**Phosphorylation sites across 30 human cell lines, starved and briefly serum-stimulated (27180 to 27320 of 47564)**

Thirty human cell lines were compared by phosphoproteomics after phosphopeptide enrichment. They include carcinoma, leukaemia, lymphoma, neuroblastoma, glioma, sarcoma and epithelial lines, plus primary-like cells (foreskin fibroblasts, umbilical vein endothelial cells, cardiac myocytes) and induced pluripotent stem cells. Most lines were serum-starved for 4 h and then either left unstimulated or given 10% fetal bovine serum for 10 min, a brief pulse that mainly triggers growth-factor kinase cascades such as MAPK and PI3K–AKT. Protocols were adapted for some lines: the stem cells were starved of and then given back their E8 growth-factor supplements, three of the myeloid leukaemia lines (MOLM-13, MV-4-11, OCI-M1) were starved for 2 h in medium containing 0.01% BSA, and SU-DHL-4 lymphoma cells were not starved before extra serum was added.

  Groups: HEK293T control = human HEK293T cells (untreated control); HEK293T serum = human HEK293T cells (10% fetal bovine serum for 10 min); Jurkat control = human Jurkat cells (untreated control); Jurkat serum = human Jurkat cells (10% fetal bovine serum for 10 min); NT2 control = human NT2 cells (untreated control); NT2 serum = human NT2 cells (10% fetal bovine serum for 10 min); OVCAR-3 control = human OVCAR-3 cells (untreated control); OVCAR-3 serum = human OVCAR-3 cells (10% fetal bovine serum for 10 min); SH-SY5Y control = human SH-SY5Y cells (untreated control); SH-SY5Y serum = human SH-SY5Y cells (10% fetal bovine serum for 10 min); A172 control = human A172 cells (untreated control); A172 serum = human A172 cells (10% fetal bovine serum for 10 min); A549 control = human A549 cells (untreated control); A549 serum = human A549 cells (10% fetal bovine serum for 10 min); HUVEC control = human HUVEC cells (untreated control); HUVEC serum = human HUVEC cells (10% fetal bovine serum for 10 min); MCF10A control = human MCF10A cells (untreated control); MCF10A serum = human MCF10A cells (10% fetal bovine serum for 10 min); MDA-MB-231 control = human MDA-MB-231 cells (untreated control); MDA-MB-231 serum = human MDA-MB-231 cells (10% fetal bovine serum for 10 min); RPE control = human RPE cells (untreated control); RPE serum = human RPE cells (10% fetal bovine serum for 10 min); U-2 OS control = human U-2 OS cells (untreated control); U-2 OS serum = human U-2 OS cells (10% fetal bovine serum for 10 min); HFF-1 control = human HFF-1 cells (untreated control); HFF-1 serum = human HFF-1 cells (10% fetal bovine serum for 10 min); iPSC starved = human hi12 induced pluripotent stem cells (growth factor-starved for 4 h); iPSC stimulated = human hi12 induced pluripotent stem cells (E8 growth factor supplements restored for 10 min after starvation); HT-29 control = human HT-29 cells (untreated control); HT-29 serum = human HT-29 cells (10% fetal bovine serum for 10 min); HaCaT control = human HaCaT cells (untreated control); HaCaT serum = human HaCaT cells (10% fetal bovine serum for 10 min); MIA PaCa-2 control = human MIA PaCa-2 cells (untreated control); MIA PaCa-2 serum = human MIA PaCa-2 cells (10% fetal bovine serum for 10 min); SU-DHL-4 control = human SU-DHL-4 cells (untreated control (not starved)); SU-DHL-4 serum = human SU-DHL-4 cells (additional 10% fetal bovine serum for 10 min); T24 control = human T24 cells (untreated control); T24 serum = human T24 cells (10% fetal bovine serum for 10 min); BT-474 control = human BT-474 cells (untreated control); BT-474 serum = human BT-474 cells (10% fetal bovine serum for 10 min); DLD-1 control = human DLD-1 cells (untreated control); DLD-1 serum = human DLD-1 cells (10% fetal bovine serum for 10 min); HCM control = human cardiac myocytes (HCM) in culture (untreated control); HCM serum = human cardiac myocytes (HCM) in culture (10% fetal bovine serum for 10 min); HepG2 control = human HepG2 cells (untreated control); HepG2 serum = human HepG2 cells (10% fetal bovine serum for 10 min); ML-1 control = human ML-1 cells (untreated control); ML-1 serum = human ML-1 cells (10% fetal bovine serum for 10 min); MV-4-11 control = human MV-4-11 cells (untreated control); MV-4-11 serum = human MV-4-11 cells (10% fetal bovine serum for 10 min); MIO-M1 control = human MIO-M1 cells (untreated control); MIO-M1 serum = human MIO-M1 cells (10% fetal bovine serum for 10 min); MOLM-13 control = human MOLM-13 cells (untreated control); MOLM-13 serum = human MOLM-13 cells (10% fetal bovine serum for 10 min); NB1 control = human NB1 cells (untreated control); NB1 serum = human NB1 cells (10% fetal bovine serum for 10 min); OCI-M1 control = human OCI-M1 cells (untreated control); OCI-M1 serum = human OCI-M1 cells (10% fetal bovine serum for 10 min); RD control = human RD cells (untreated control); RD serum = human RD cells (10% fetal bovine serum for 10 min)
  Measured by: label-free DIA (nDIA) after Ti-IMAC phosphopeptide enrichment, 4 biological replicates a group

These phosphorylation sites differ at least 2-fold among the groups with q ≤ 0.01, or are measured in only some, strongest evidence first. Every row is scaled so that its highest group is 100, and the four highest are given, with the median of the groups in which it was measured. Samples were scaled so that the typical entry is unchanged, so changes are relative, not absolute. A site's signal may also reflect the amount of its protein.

Gene	Residue	Protein id	Description	Levels
TP53BP1	T922	Q12888	TP53-binding protein 1	ML-1 control (100), ML-1 serum (91), HT-29 control (79), MIO-M1 control (77), median of 58 (39)
TARS1	S702	P26639	Threonine--tRNA ligase 1, cytoplasmic	DLD-1 control (100), OVCAR-3 control (92), BT-474 control (84), DLD-1 serum (82), median of 38 (20)
PLPPR3	S638	Q6T4P5	Phospholipid phosphatase-related protein type 3	MV-4-11 control (100), MOLM-13 serum (92), MOLM-13 control (88), MV-4-11 serum (84), median of 8 (8)
PLCH1	S1059	Q4KWH8	1-phosphatidylinositol 4,5-bisphosphate phosphodiesterase eta-1	A549 control (100), A549 serum (85), BT-474 control (23), BT-474 serum (<1)
ERF	T7	P50548	ETS domain-containing transcription factor ERF	HUVEC serum (100), HUVEC control (63), U-2 OS control (61), RPE serum (51), median of 24 (25)
CAMLG	S148	P49069	Guided entry of tail-anchored proteins factor CAMLG	SU-DHL-4 serum (100), SU-DHL-4 control (83), NB1 serum (61), HUVEC control (60), median of 42 (19)
DOCK8	S936	Q8NF50	Dedicator of cytokinesis protein 8	MV-4-11 control (100), MV-4-11 serum (91), SU-DHL-4 control (54), MOLM-13 serum (40), median of 10 (33)
JPH1	S625	Q9HDC5	Junctophilin-1	iPSC starved (100), BT-474 control (94), BT-474 serum (91), iPSC stimulated (77), median of 22 (31)
GBF1	S1782	Q92538	Golgi-specific brefeldin A-resistance guanine nucleotide exchange factor 1	A172 control (100), HEK293T control (94), A172 serum (89), HaCaT control (81), median of 38 (55)
MAP1A	T1318	P78559	Microtubule-associated protein 1A	HFF-1 serum (100), A172 serum (72), HFF-1 control (63), A172 control (47), median of 20 (26)
INPP5F	S1058	Q9Y2H2	Phosphatidylinositide phosphatase SAC2	NB1 control (100), A172 control (94), NB1 serum (58), OVCAR-3 serum (36), median of 12 (20)
PHRF1	S1034	Q9P1Y6	PHD and RING finger domain-containing protein 1	SU-DHL-4 control (100), SU-DHL-4 serum (84), HepG2 control (21), MOLM-13 control (17), median of 12 (7)
TNS4	S306	Q8IZW8	Tensin-4	MCF10A control (100), MCF10A serum (51), HT-29 serum (25), HT-29 control (14), median of 8 (7)
POLR1C	S4	O15160	DNA-directed RNA polymerases I and III subunit RPAC1	NT2 control (100), NT2 serum (66), iPSC starved (59), MIA PaCa-2 serum (57), median of 18 (24)
DNTTIP2	S481	Q5QJE6	Deoxynucleotidyltransferase terminal-interacting protein 2	Jurkat serum (100), SU-DHL-4 serum (97), MOLM-13 control (91), OCI-M1 control (84), median of 16 (55)
EPB41L1	S759	Q9H4G0	Band 4.1-like protein 1	HaCaT serum (100), MCF10A serum (62), A549 control (58), MCF10A control (52), median of 16 (37)
DNM1L	S616	O00429	Dynamin-1-like protein	NT2 control (100), NT2 serum (80), NB1 control (76), NB1 serum (76), median of 60 (39)
BRPF1	T188	P55201	Peregrin	OCI-M1 control (100), OCI-M1 serum (84), OVCAR-3 control (52), Jurkat serum (50), median of 8 (42)
RAB3GAP1	S927	Q15042	Rab3 GTPase-activating protein catalytic subunit	HCM serum (100), HCM control (38), HFF-1 serum (22), MCF10A control (19), median of 26 (8)
VPS35	S783	Q96QK1	Vacuolar protein sorting-associated protein 35	U-2 OS serum (100), U-2 OS control (93), MIA PaCa-2 control (91), MIA PaCa-2 serum (75), median of 22 (20)
ANLN	S658	Q9NQW6	Anillin	U-2 OS serum (100), MDA-MB-231 serum (68), MDA-MB-231 control (60), NT2 serum (42), median of 18 (21)
SHROOM2	S568	Q13796	Protein Shroom2	BT-474 serum (100), BT-474 control (94), DLD-1 control (61), DLD-1 serum (55), median of 6 (55)
PPP6R1	S877	Q9UPN7	Serine/threonine-protein phosphatase 6 regulatory subunit 1	MOLM-13 serum (100), MOLM-13 control (78), MV-4-11 serum (66), Jurkat control (52), median of 12 (26)
PARD6G	S145	Q9BYG4	Partitioning defective 6 homolog gamma	HFF-1 serum (100), MIA PaCa-2 serum (91), SH-SY5Y serum (77), HEK293T serum (58), median of 12 (18)
PTPN23	S1484	Q9H3S7	Tyrosine-protein phosphatase non-receptor type 23	HCM control (100), HCM serum (56), HFF-1 control (33), HT-29 control (19), median of 18 (10)
DYNC1LI2	S391	O43237	Cytoplasmic dynein 1 light intermediate chain 2	OVCAR-3 control (100), OVCAR-3 serum (67), HEK293T control (1), HEK293T serum (<1)
SRCAP	S3148	Q6ZRS2	Helicase SRCAP	OCI-M1 control (100), OCI-M1 serum (98), HEK293T serum (88), HEK293T control (80), median of 60 (41)
CDK9	S353	P50750	Cyclin-dependent kinase 9	SU-DHL-4 control (100), SU-DHL-4 serum (85), U-2 OS control (44), SH-SY5Y control (43), median of 24 (24)
MARVELD2	S387	Q8N4S9	MARVEL domain-containing protein 2	MCF10A serum (100), OVCAR-3 serum (88), A549 control (86), OVCAR-3 control (82), median of 32 (42)
U2AF2	S79	P26368	Splicing factor U2AF 65 kDa subunit	SU-DHL-4 control (100), HEK293T control (100), SU-DHL-4 serum (94), SH-SY5Y control (82), median of 60 (38)
FBXO11	S143	Q86XK2	F-box only protein 11	T24 serum (100), HCM serum (96), MIO-M1 serum (83), HCM control (31), median of 24 (7)
SCAF1	S548	Q9H7N4	Splicing factor, arginine/serine-rich 19	NT2 control (100), HT-29 serum (99), HT-29 control (97), NB1 serum (92), median of 60 (46)
PGK1	S203	P00558	Phosphoglycerate kinase 1	HepG2 serum (100), HepG2 control (93), MIA PaCa-2 serum (78), MCF10A control (73), median of 60 (42)
REPS1	T459	Q96D71	RalBP1-associated Eps domain-containing protein 1	DLD-1 control (100), DLD-1 serum (71), NB1 control (55), Jurkat serum (54), median of 24 (22)
FAM171B	S504	Q6P995	Protein FAM171B	RD control (100), RD serum (61), HFF-1 control (49), HCM control (18), median of 10 (11)
MAST1	S717	Q9Y2H9	Microtubule-associated serine/threonine-protein kinase 1	NB1 control (100), NB1 serum (62), SH-SY5Y control (39), SH-SY5Y serum (23), median of 8 (4)
ANAPC1	S688	Q9H1A4	Anaphase-promoting complex subunit 1	HCM serum (100), MIA PaCa-2 serum (78), HCM control (74), MCF10A control (69), median of 60 (43)
TCF4	S661	P15884	Transcription factor 4	SH-SY5Y serum (100), SH-SY5Y control (24), NB1 serum (8), NB1 control (<1)
PHF6	S57	Q8IWS0	PHD finger protein 6	Jurkat serum (100), OCI-M1 control (96), OCI-M1 serum (91), RD serum (79), median of 28 (25)
CCDC86	S91	Q9H6F5	Coiled-coil domain-containing protein 86	Jurkat serum (100), Jurkat control (98), NT2 control (90), HepG2 control (84), median of 60 (42)
NCOR1	S2184	O75376	Nuclear receptor corepressor 1	SU-DHL-4 control (100), MV-4-11 serum (99), HT-29 control (93), MIA PaCa-2 serum (93), median of 60 (65)
BIN2	S458	Q9UBW5	Bridging integrator 2	MV-4-11 serum (100), MV-4-11 control (95), MOLM-13 serum (89), MOLM-13 control (84), median of 10 (70)
SOX8	T226	P57073	Transcription factor SOX-8	RD serum (100), RD control (96), HCM control (6), NB1 control (4), median of 6 (4)
CDC25C	S64	P30307	M-phase inducer phosphatase 3	Jurkat control (100), Jurkat serum (96), OCI-M1 control (58), MV-4-11 serum (52), median of 24 (21)
CACNA1H	S1905	O95180	Voltage-dependent T-type calcium channel subunit alpha-1H	ML-1 control (100), ML-1 serum (69), NB1 control (37), NT2 control (34), median of 14 (8)
GNAI1	S44	P63096	Guanine nucleotide-binding protein G(i) subunit alpha-1	NB1 serum (100), U-2 OS serum (97), RPE control (92), RPE serum (88), median of 14 (58)
CRYBG2	S508	Q8N1P7	Beta/gamma crystallin domain-containing protein 2	DLD-1 serum (100), DLD-1 control (97), HaCaT control (63), HaCaT serum (61), median of 12 (32)
USP43	T997	Q70EL4	Ubiquitin carboxyl-terminal hydrolase 43	MCF10A control (100), A549 control (53), MCF10A serum (46), OVCAR-3 control (33), median of 14 (20)
AQR	S16	O60306	RNA helicase aquarius	MIO-M1 serum (100), U-2 OS serum (72), OVCAR-3 serum (52), RPE serum (34), median of 14 (10)
SEPTIN11	S163	Q9NVA2	Septin-11	RD control (100), RD serum (80), MV-4-11 control (63), ML-1 serum (48), median of 28 (17)
KIDINS220	S1329	Q9ULH0	Kinase D-interacting substrate of 220 kDa	iPSC stimulated (100), U-2 OS control (89), A172 serum (68), A549 control (61), median of 20 (32)
IQGAP1	Y654	P46940	Ras GTPase-activating-like protein IQGAP1	A172 control (100), SU-DHL-4 serum (59), DLD-1 control (47), A172 serum (34), median of 20 (14)
TAF9	S158	Q16594	Transcription initiation factor TFIID subunit 9	HFF-1 control (100), MCF10A serum (100), MCF10A control (69), OVCAR-3 control (67), median of 12 (19)
CALM1	Y100	P0DP23	Calmodulin-1	SU-DHL-4 control (100), SU-DHL-4 serum (72), MV-4-11 serum (70), MOLM-13 control (64), median of 10 (59)
NF1	S879	P21359	Neurofibromin	NB1 serum (100), NB1 control (77), RPE control (67), HepG2 control (49), median of 16 (23)
ORAI1	T295	Q96D31	Calcium release-activated calcium channel protein 1	HFF-1 serum (100), HaCaT serum (68), BT-474 serum (58), RPE serum (43), median of 34 (13)
RAD54L2	S674	Q9Y4B4	Helicase ARIP4	MV-4-11 control (100), MV-4-11 serum (92), Jurkat control (6), MOLM-13 control (5), median of 8 (4)
SH3RF1	S532	Q7Z6J0	E3 ubiquitin-protein ligase SH3RF1	OVCAR-3 serum (100), OVCAR-3 control (76), BT-474 serum (44), HCM serum (26), median of 12 (20)
DNAJA2	S123	O60884	DnaJ homolog subfamily A member 2	BT-474 serum (100), BT-474 control (95), HepG2 serum (92), NB1 control (69), median of 44 (26)
DENND2C	T12	Q68D51	DENN domain-containing protein 2C	HaCaT serum (100), MCF10A serum (81), MCF10A control (76), HEK293T serum (45), median of 18 (28)
HP1BP3	S140	Q5SSJ5	Heterochromatin protein 1-binding protein 3	U-2 OS serum (100), U-2 OS control (99), BT-474 control (84), BT-474 serum (62), median of 20 (22)
TLN1	S1914	Q9Y490	Talin-1	HCM serum (100), RPE serum (78), HCM control (65), HFF-1 control (63), median of 14 (39)
DAB2IP	S895	Q5VWQ8	Disabled homolog 2-interacting protein	HT-29 control (100), HaCaT control (73), HaCaT serum (69), ML-1 serum (39), median of 24 (22)
SIPA1L3	S451	O60292	Signal-induced proliferation-associated 1-like protein 3	OVCAR-3 control (100), OVCAR-3 serum (86), A549 serum (68), A549 control (61), median of 18 (35)
ANXA5	S298	P08758	Annexin A5	ML-1 control (100), HCM control (95), HFF-1 control (73), ML-1 serum (54), median of 14 (14)
COPG2	S395	Q9UBF2	Coatomer subunit gamma-2	MCF10A control (100), MCF10A serum (72), ML-1 serum (29), ML-1 control (18), median of 6 (18)
MPRIP	S671	Q6WCQ1	Myosin phosphatase Rho-interacting protein	MDA-MB-231 serum (100), HFF-1 serum (95), RPE control (81), MCF10A control (70), median of 26 (44)
GATAD2B	T200	Q8WXI9	Transcriptional repressor p66-beta	NB1 serum (100), SH-SY5Y control (94), SH-SY5Y serum (89), OVCAR-3 serum (89), median of 24 (16)
MROH6	S700	A6NGR9	Maestro heat-like repeat-containing protein family member 6	DLD-1 control (100), HT-29 control (93), DLD-1 serum (60), HaCaT control (54), median of 10 (25)
FAM117B	S484	Q6P1L5	Protein FAM117B	OVCAR-3 control (100), Jurkat control (95), OVCAR-3 serum (56), Jurkat serum (39), median of 24 (8)
EIF4A2	Y251	Q14240	Eukaryotic initiation factor 4A-II	MOLM-13 serum (100), MOLM-13 control (55), A549 serum (26), SU-DHL-4 control (16), median of 18 (11)
ATAD2	S1170	Q6PL18	ATPase family AAA domain-containing protein 2	MOLM-13 control (100), MOLM-13 serum (88), BT-474 serum (76), DLD-1 serum (66), median of 18 (9)
IGF2BP3	T148	O00425	Insulin-like growth factor 2 mRNA-binding protein 3	SU-DHL-4 control (100), SU-DHL-4 serum (46), OCI-M1 serum (15), OCI-M1 control (9), median of 8 (3)
RPL29	S158	P47914	Large ribosomal subunit protein eL29	SU-DHL-4 control (100), SU-DHL-4 serum (55), HaCaT control (37), Jurkat control (16), median of 6 (16)
CTNNA1	S439	P35221	Catenin alpha-1	MCF10A control (100), MCF10A serum (81), HaCaT serum (42), HaCaT control (34), median of 10 (8)
BRSK2	T431	Q8IWQ3	Serine/threonine-protein kinase BRSK2	RD serum (100), OCI-M1 serum (86), A172 serum (77), MOLM-13 serum (75), median of 28 (44)
PKP4	Y1156	Q99569	Plakophilin-4	MCF10A control (100), MCF10A serum (64), BT-474 control (6), HT-29 control (6), median of 10 (5)
HDLBP	S363	Q00341	Vigilin	HCM control (100), HepG2 control (65), ML-1 control (53), HepG2 serum (49), median of 16 (23)
RNFT2	S39	Q96EX2	E3 ubiquitin-protein ligase RNFT2	RPE serum (100), NT2 serum (55), DLD-1 control (53), RPE control (47), median of 20 (12)
EPHA2	S577	P29317	Ephrin type-A receptor 2	MDA-MB-231 control (100), RPE serum (91), T24 serum (56), RPE control (45), median of 16 (17)
YEATS2	S610	Q9ULM3	YEATS domain-containing protein 2	SH-SY5Y control (100), SH-SY5Y serum (99), NT2 control (93), NB1 serum (79), median of 16 (62)
PHYH	S317	O14832	Phytanoyl-CoA dioxygenase, peroxisomal	MV-4-11 serum (100), HCM serum (82), MV-4-11 control (76), HCM control (63), median of 20 (27)
SNW1	S232	Q13573	SNW domain-containing protein 1	HEK293T control (100), NT2 control (77), HEK293T serum (71), MV-4-11 serum (66), median of 60 (40)
SNW1	S224	Q13573	SNW domain-containing protein 1	HEK293T control (100), NT2 control (77), HEK293T serum (72), MV-4-11 serum (66), median of 60 (40)
MOCOS	S34	Q96EN8	Molybdenum cofactor sulfurase	MCF10A control (100), MCF10A serum (60), HaCaT control (22), DLD-1 serum (13), median of 10 (4)
TBC1D30	T708	Q9Y2I9	TBC1 domain family member 30	HT-29 serum (100), HUVEC control (25), OVCAR-3 control (24), HUVEC serum (23), median of 20 (8)
RPL15	S100	P61313	Large ribosomal subunit protein eL15	MIA PaCa-2 control (100), SU-DHL-4 serum (91), HEK293T control (82), SU-DHL-4 control (81), median of 22 (33)
KDM3A	T591	Q9Y4C1	Lysine-specific demethylase 3A	A172 serum (100), SH-SY5Y serum (75), HEK293T serum (31), MIA PaCa-2 serum (28), median of 8 (6)
MYO10	S1124	Q9HD67	Unconventional myosin-X	OVCAR-3 control (100), OVCAR-3 serum (47), HCM serum (45), HCM control (40), median of 24 (12)
WDR1	Y238	O75083	WD repeat-containing protein 1	SU-DHL-4 serum (100), SU-DHL-4 control (67), HUVEC serum (41), HUVEC control (35), median of 24 (13)
CDC25C	T67	P30307	M-phase inducer phosphatase 3	Jurkat control (100), Jurkat serum (96), OCI-M1 control (58), MV-4-11 serum (52), median of 24 (23)
MYO9A	Y1804	B2RTY4	Unconventional myosin-IXa	U-2 OS serum (100), MIA PaCa-2 serum (82), A549 serum (70), RPE control (64), median of 28 (23)
CCNL2	S369	Q96S94	Cyclin-L2	NT2 control (100), SU-DHL-4 control (95), Jurkat control (93), SU-DHL-4 serum (82), median of 60 (43)
NLGN4X	S731	Q8N0W4	Neuroligin-4, X-linked	iPSC stimulated (100), iPSC starved (85), NT2 serum (36), NT2 control (28), median of 10 (10)
TTK	S393	P33981	Dual specificity protein kinase TTK	iPSC starved (100), iPSC stimulated (98), OVCAR-3 control (77), OVCAR-3 serum (72), median of 30 (18)
RPS27A	S57	P62979	Ubiquitin-ribosomal protein eS31 fusion protein	MIA PaCa-2 serum (100), MCF10A control (99), MIA PaCa-2 control (82), MCF10A serum (80), median of 60 (36)
LIMK2	T278	P53671	LIM domain kinase 2	SU-DHL-4 control (100), T24 serum (87), SU-DHL-4 serum (84), T24 control (61), median of 12 (8)
LSG1	S97	Q9H089	Large subunit GTPase 1 homolog	HaCaT serum (100), MV-4-11 control (35), MV-4-11 serum (30), SU-DHL-4 control (25), median of 18 (12)
NAV1	S1386	Q8NEY1	Neuron navigator 1	MIO-M1 serum (100), HUVEC control (76), RD control (74), RD serum (72), median of 30 (11)
FAM76B	S148	Q5HYJ3	Protein FAM76B	Jurkat serum (100), BT-474 serum (92), HaCaT serum (85), SH-SY5Y control (83), median of 42 (38)
PRKCH	S28	P24723	Protein kinase C eta type	Jurkat control (100), Jurkat serum (86), HUVEC control (14), HUVEC serum (13), median of 8 (8)
LRCH4	S457	O75427	Leucine-rich repeat and calponin homology domain-containing protein 4	MV-4-11 control (100), MV-4-11 serum (100), OCI-M1 serum (78), RD control (73), median of 30 (23)
BAHCC1	S2248	Q9P281	BAH and coiled-coil domain-containing protein 1	HaCaT control (100), HaCaT serum (83), T24 serum (71), HEK293T control (41), median of 14 (32)
PBRM1	S10	Q86U86	Protein polybromo-1	SU-DHL-4 serum (100), SU-DHL-4 control (99), MV-4-11 serum (86), Jurkat control (82), median of 60 (39)
TENT4A	S791	Q5XG87	Terminal nucleotidyltransferase 4A	MIO-M1 serum (100), MIO-M1 control (88), NB1 serum (85), HCM control (77), median of 32 (40)
ITCH	S2	Q96J02	E3 ubiquitin-protein ligase Itchy homolog	BT-474 control (100), BT-474 serum (90), MDA-MB-231 serum (51), RD control (22), median of 10 (17)
TEAD1	S7	P28347	Transcriptional enhancer factor TEF-1	DLD-1 serum (100), DLD-1 control (94), A172 serum (78), A549 control (70), median of 10 (52)
ERCC5	S1069	P28715	DNA excision repair protein ERCC-5	MOLM-13 serum (100), MOLM-13 control (79), SU-DHL-4 control (47), OCI-M1 control (28), median of 18 (5)
STX5	S264	Q13190	Syntaxin-5	T24 control (100), OCI-M1 control (75), OCI-M1 serum (58), BT-474 serum (56), median of 16 (42)
RBM27	T447	Q9P2N5	RNA-binding protein 27	OCI-M1 control (100), BT-474 serum (96), OCI-M1 serum (96), SU-DHL-4 control (95), median of 60 (51)
RHOBTB3	S213	O94955	Rho-related BTB domain-containing protein 3	HaCaT serum (100), ML-1 serum (71), ML-1 control (56), HFF-1 serum (37), median of 10 (11)
LYST	S2577	Q99698	Lysosomal-trafficking regulator	MV-4-11 serum (100), MV-4-11 control (96), MOLM-13 serum (77), MOLM-13 control (70), median of 14 (17)
SNX18	S20	Q96RF0	Sorting nexin-18	MIO-M1 control (100), MIO-M1 serum (93), T24 control (65), ML-1 serum (38), median of 20 (20)
ZC3H13	S993	Q5T200	Zinc finger CCCH domain-containing protein 13	NT2 control (100), MOLM-13 serum (100), MOLM-13 control (89), NT2 serum (87), median of 60 (42)
APC	S794	P25054	Adenomatous polyposis coli protein	OVCAR-3 control (100), OVCAR-3 serum (57), ML-1 control (49), HEK293T serum (46), median of 32 (21)
BRSK1	S563	Q8TDC3	Serine/threonine-protein kinase BRSK1	NT2 control (100), SH-SY5Y control (98), SH-SY5Y serum (86), NT2 serum (76), median of 18 (10)
MEFV	S242	O15553	Pyrin	MV-4-11 serum (100), MV-4-11 control (83), MCF10A control (13), MCF10A serum (9), median of 6 (9)
RAB2A	S70	P61019	Ras-related protein Rab-2A	OCI-M1 control (100), A549 serum (56), MCF10A serum (50), MV-4-11 serum (47), median of 24 (36)
EMSY	S1136	Q7Z589	BRCA2-interacting transcriptional repressor EMSY	OVCAR-3 control (100), NT2 control (98), BT-474 control (86), BT-474 serum (86), median of 60 (50)
ANKRD12	S1311	Q6UB98	Ankyrin repeat domain-containing protein 12	MV-4-11 serum (100), MIO-M1 serum (99), MV-4-11 control (90), HCM serum (55), median of 22 (21)
BRF2	S385	Q9HAW0	Transcription factor IIIB 50 kDa subunit	Jurkat serum (100), MOLM-13 control (86), MOLM-13 serum (76), RD serum (66), median of 14 (43)
DHX30	S148	Q7L2E3	ATP-dependent RNA helicase DHX30	NB1 serum (100), OCI-M1 control (84), iPSC stimulated (62), RD serum (58), median of 26 (17)
ZNF467	S344	Q7Z7K2	Zinc finger protein 467	BT-474 control (100), BT-474 serum (89), HT-29 serum (64), ML-1 serum (63), median of 18 (15)
PRKAG2	Y192	Q9UGJ0	5'-AMP-activated protein kinase subunit gamma-2	MOLM-13 control (100), MOLM-13 serum (92), RD serum (6), RD control (<1)
CHD7	T2542	Q9P2D1	Chromodomain-helicase-DNA-binding protein 7	Jurkat control (100), Jurkat serum (74), SH-SY5Y serum (11), SH-SY5Y control (7), median of 10 (1)
ZNF362	T162	Q5T0B9	Zinc finger protein 362	MV-4-11 serum (100), MV-4-11 control (86), Jurkat serum (40), Jurkat control (<1)
CCSAP	S145	Q6IQ19	Centriole, cilia and spindle-associated protein	SU-DHL-4 control (100), SU-DHL-4 serum (90), Jurkat control (25), SH-SY5Y control (24), median of 20 (8)
NTAN1	S37	Q96AB6	Protein N-terminal asparagine amidohydrolase	HFF-1 control (100), HFF-1 serum (86), HUVEC control (41), HCM control (38), median of 14 (8)
AFF4	S703	Q9UHB7	AF4/FMR2 family member 4	MCF10A serum (100), MIA PaCa-2 serum (95), MCF10A control (93), MIA PaCa-2 control (68), median of 60 (45)
MLXIP	S640	Q9HAP2	MLX-interacting protein	OCI-M1 serum (100), OCI-M1 control (86), HUVEC serum (57), HUVEC control (57), median of 10 (20)
BCL11A	S447	Q9H165	BCL11 transcription factor A	SU-DHL-4 control (100), SU-DHL-4 serum (99), Jurkat control (57), Jurkat serum (53), median of 8 (38)
GTPBP4	T163	Q9BZE4	GTP-binding protein 4	MOLM-13 control (100), OCI-M1 control (90), MOLM-13 serum (65), OCI-M1 serum (56), median of 8 (6)
CAMSAP2	T569	Q08AD1	Calmodulin-regulated spectrin-associated protein 2	NB1 serum (100), NB1 control (98), MCF10A serum (66), A172 serum (33), median of 16 (12)
BUD13	S364	Q9BRD0	BUD13 homolog	SU-DHL-4 control (100), SU-DHL-4 serum (72), Jurkat serum (8), HepG2 serum (2), median of 6 (2)
ANK2	S2440	Q01484	Ankyrin-2	NB1 control (100), NB1 serum (98), OVCAR-3 serum (9), OVCAR-3 control (7), median of 6 (7)
MVB12B	S309	Q9H7P6	Multivesicular body subunit 12B	SH-SY5Y control (100), SH-SY5Y serum (34), NB1 control (24), BT-474 serum (14), median of 10 (8)
PRC1	S554	O43663	Protein regulator of cytokinesis 1	T24 control (100), MIO-M1 control (97), MIO-M1 serum (92), T24 serum (81), median of 30 (46)
DOCK2	S1705	Q92608	Dedicator of cytokinesis protein 2	SU-DHL-4 control (100), SU-DHL-4 serum (86), Jurkat control (2), Jurkat serum (2)
KPNA5	S6	O15131	Importin subunit alpha-6	HEK293T control (100), HEK293T serum (98), OCI-M1 serum (27), OCI-M1 control (27), median of 12 (17)
TFEB	S134	P19484	Transcription factor EB	SU-DHL-4 control (100), SU-DHL-4 serum (58), MCF10A control (27), A172 control (14), median of 14 (7)
EVL	S345	Q9UI08	Ena/VASP-like protein	Jurkat control (100), SU-DHL-4 serum (77), SU-DHL-4 control (74), HEK293T control (20), median of 10 (11)